**Proteome of sacred lotus (Nelumbo nucifera) seed embryo axes during artificial aging at 80 °C**

Sacred lotus seeds are known for staying viable for exceptionally long periods, which makes them a useful model for studying how seeds resist aging. Artificial aging, in which seeds are exposed to harsh conditions for a set time, is used as a fast stand-in for natural deterioration during storage. Here embryo axes were taken from seeds held at 80 °C for 0, 12 or 24 hours.

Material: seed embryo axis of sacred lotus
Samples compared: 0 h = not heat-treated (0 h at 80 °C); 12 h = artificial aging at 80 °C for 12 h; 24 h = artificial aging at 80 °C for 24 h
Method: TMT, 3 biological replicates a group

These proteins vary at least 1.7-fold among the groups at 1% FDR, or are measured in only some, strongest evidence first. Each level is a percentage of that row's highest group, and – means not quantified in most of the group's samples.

60S ribosomal protein L14-2-like (NNU_22703-RA) — 0 h = 100, 12 h = 47, 24 h = 37
60S ribosomal protein L24 (NNU_08777-RA) — 0 h = 100, 12 h = 50, 24 h = 36
60S ribosomal protein L44 (NNU_17577-RA) — 0 h = 100, 12 h = 45, 24 h = 38
60S ribosomal protein L24-like (NNU_08226-RA) — 0 h = 100, 12 h = 48, 24 h = 39
60S ribosomal protein L34-like (NNU_07263-RA) — 0 h = 100, 12 h = 49, 24 h = 40
apoptosis inhibitor 5-like protein API5 isoform X1 (NNU_15744-RA) — 0 h = 100, 12 h = 41, 24 h = 42
glucose-6-phosphate 1-dehydrogenase, cytoplasmic isoform-like (NNU_02159-RA) — 0 h = 100, 12 h = 44, 24 h = 47
60S ribosomal protein L27a-3-like (Nelumbo_nucifera_newGene_10596) — 0 h = 100, 12 h = 54, 24 h = 41
catalase isozyme 1-like isoform X1 (NNU_09644-RA) — 0 h = 100, 12 h = 48, 24 h = 44
pentatricopeptide repeat-containing protein At1g61870, mitochondrial (NNU_16358-RA) — 0 h = 43, 12 h = 59, 24 h = 100
AT-rich interactive domain-containing protein 1A-like (NNU_18639-RA) — 0 h = 100, 12 h = 41, 24 h = 45
40S ribosomal protein S16-like (NNU_06755-RA) — 0 h = 100, 12 h = 54, 24 h = 44
60S ribosomal protein L32-1-like (NNU_05631-RA) — 0 h = 100, 12 h = 56, 24 h = 44
40S ribosomal protein S8 (NNU_20468-RA) — 0 h = 100, 12 h = 60, 24 h = 45
40S ribosomal protein S16-like (NNU_06198-RA) — 0 h = 100, 12 h = 56, 24 h = 47
60S ribosomal protein L36-3-like (NNU_16329-RA) — 0 h = 100, 12 h = 51, 24 h = 46
40S ribosomal protein S13 (NNU_06681-RA) — 0 h = 100, 12 h = 55, 24 h = 46
60S ribosomal protein L37-1 (NNU_26196-RA) — 0 h = 100, 12 h = 55, 24 h = 46
60S ribosomal protein L14-1 (NNU_10337-RA) — 0 h = 100, 12 h = 52, 24 h = 38
60S ribosomal protein L27a-3 (NNU_02272-RA) — 0 h = 100, 12 h = 51, 24 h = 47
60S ribosomal protein L7a-1 (NNU_22234-RA) — 0 h = 100, 12 h = 58, 24 h = 46
60S ribosomal protein L5-like (NNU_22871-RA) — 0 h = 100, 12 h = 51, 24 h = 49
60S ribosomal protein L35a-1 (NNU_10681-RA) — 0 h = 100, 12 h = 57, 24 h = 48
probable LRR receptor-like serine/threonine-protein kinase At2g24230 (NNU_19336-RA) — 0 h = 100, 12 h = 53, 24 h = 47
60S ribosomal protein L7-2 (NNU_05710-RA) — 0 h = 100, 12 h = 58, 24 h = 51
FRIGIDA-like protein 3 isoform X1 (NNU_13682-RA) — 0 h = 100, 12 h = 51, 24 h = 53
GBF-interacting protein 1-like isoform X2 (NNU_06603-RA) — 0 h = 52, 12 h = 76, 24 h = 100
60S ribosomal protein L18a-2 (NNU_09817-RA) — 0 h = 100, 12 h = 54, 24 h = 49
60S ribosomal protein L6 (NNU_25637-RA) — 0 h = 100, 12 h = 60, 24 h = 52
apoptosis inhibitor 5-like protein API5 isoform X2 (NNU_11259-RA) — 0 h = 100, 12 h = 61, 24 h = 49
60S ribosomal protein L30 (NNU_20193-RA) — 0 h = 100, 12 h = 58, 24 h = 50
60S ribosomal protein L21-2 (NNU_01798-RA) — 0 h = 100, 12 h = 54, 24 h = 53
60S ribosomal protein L7-2-like (NNU_21208-RA) — 0 h = 100, 12 h = 55, 24 h = 53
seed trypsin/chymotrypsin inhibitor IVB-like isoform X2 (NNU_07281-RA) — 0 h = 46, 12 h = 100, 24 h = 78
60S ribosomal protein L30-like (NNU_22427-RA) — 0 h = 100, 12 h = 55, 24 h = 54
protochlorophyllide reductase-like (NNU_01188-RA) — 0 h = 100, 12 h = 48, 24 h = 61
40S ribosomal protein S5-like (NNU_23592-RA) — 0 h = 100, 12 h = 60, 24 h = 53
40S ribosomal protein S7-like (NNU_00460-RA) — 0 h = 100, 12 h = 53, 24 h = 52
60S ribosomal protein L5-like (NNU_09064-RA) — 0 h = 100, 12 h = 55, 24 h = 55
60S ribosomal protein L31 (NNU_08326-RA) — 0 h = 100, 12 h = 61, 24 h = 55
40S ribosomal protein S15-like (NNU_07630-RA) — 0 h = 100, 12 h = 58, 24 h = 54
60S ribosomal protein L7a-1 (NNU_07482-RA) — 0 h = 100, 12 h = 60, 24 h = 53
nuclear pore complex protein NUP205 (NNU_26389-RA) — 0 h = 100, 12 h = 60, 24 h = 54
40S ribosomal protein S7-like (NNU_18707-RA) — 0 h = 100, 12 h = 56, 24 h = 55
60S ribosomal protein L28-2 (NNU_16826-RA) — 0 h = 100, 12 h = 62, 24 h = 55
60S ribosomal protein L27a-3-like (NNU_24835-RA) — 0 h = 100, 12 h = 54, 24 h = 48
40S ribosomal protein S9-2 (NNU_07852-RA) — 0 h = 100, 12 h = 57, 24 h = 55
60S ribosomal protein L6-like (NNU_02882-RA) — 0 h = 100, 12 h = 60, 24 h = 54
40S ribosomal protein S3-3-like (NNU_11852-RA) — 0 h = 100, 12 h = 61, 24 h = 56
40S ribosomal protein S14-like (NNU_19400-RA) — 0 h = 100, 12 h = 56, 24 h = 56
60S ribosomal protein L3-like (NNU_11095-RA) — 0 h = 100, 12 h = 58, 24 h = 54
60S ribosomal protein L15-like (NNU_18339-RA) — 0 h = 100, 12 h = 58, 24 h = 55
40S ribosomal protein S2-3-like (NNU_03148-RA) — 0 h = 100, 12 h = 63, 24 h = 55
DEAD-box ATP-dependent RNA helicase 8-like isoform X1 (NNU_08732-RA) — 0 h = 100, 12 h = 60, 24 h = 56
60S ribosomal protein L19-3 (NNU_13991-RA) — 0 h = 100, 12 h = 58, 24 h = 54
40S ribosomal protein S7 (NNU_07719-RA) — 0 h = 100, 12 h = 57, 24 h = 57
peptidyl-prolyl cis-trans isomerase CYP21-4-like (NNU_05851-RA) — 0 h = 100, 12 h = 83, 24 h = 54
40S ribosomal protein S19-3 (NNU_04514-RA) — 0 h = 100, 12 h = 65, 24 h = 57
60S ribosomal protein L28-2-like (NNU_04302-RA) — 0 h = 100, 12 h = 64, 24 h = 56
eukaryotic translation initiation factor 3 subunit A (NNU_15091-RA) — 0 h = 100, 12 h = 58, 24 h = 62
40S ribosomal protein S24-1 (NNU_06246-RA) — 0 h = 100, 12 h = 61, 24 h = 57
60S ribosomal protein L35a-3-like (NNU_18637-RA) — 0 h = 100, 12 h = 55, 24 h = 51
60S ribosomal protein L23A (NNU_05615-RA) — 0 h = 100, 12 h = 60, 24 h = 57
40S ribosomal protein S11-like (NNU_09662-RA) — 0 h = 100, 12 h = 60, 24 h = 57
60S ribosomal protein L19-1 (NNU_03761-RA) — 0 h = 100, 12 h = 63, 24 h = 55
26S proteasome non-ATPase regulatory subunit 11 homolog isoform X2 (NNU_07338-RA) — 0 h = 100, 12 h = 64, 24 h = 58

Many of the proteins that vary are cytosolic ribosomal proteins of both the 40S and 60S subunits, which are highest in untreated axes, fall to roughly half of that level by 12 h and decline somewhat further by 24 h. Catalase isozyme 1 and cytosolic glucose-6-phosphate dehydrogenase, both tied to antioxidant defence, follow a similar pattern. A few proteins, such as a mitochondrial pentatricopeptide repeat protein and a GBF-interacting protein, instead peak at 24 h.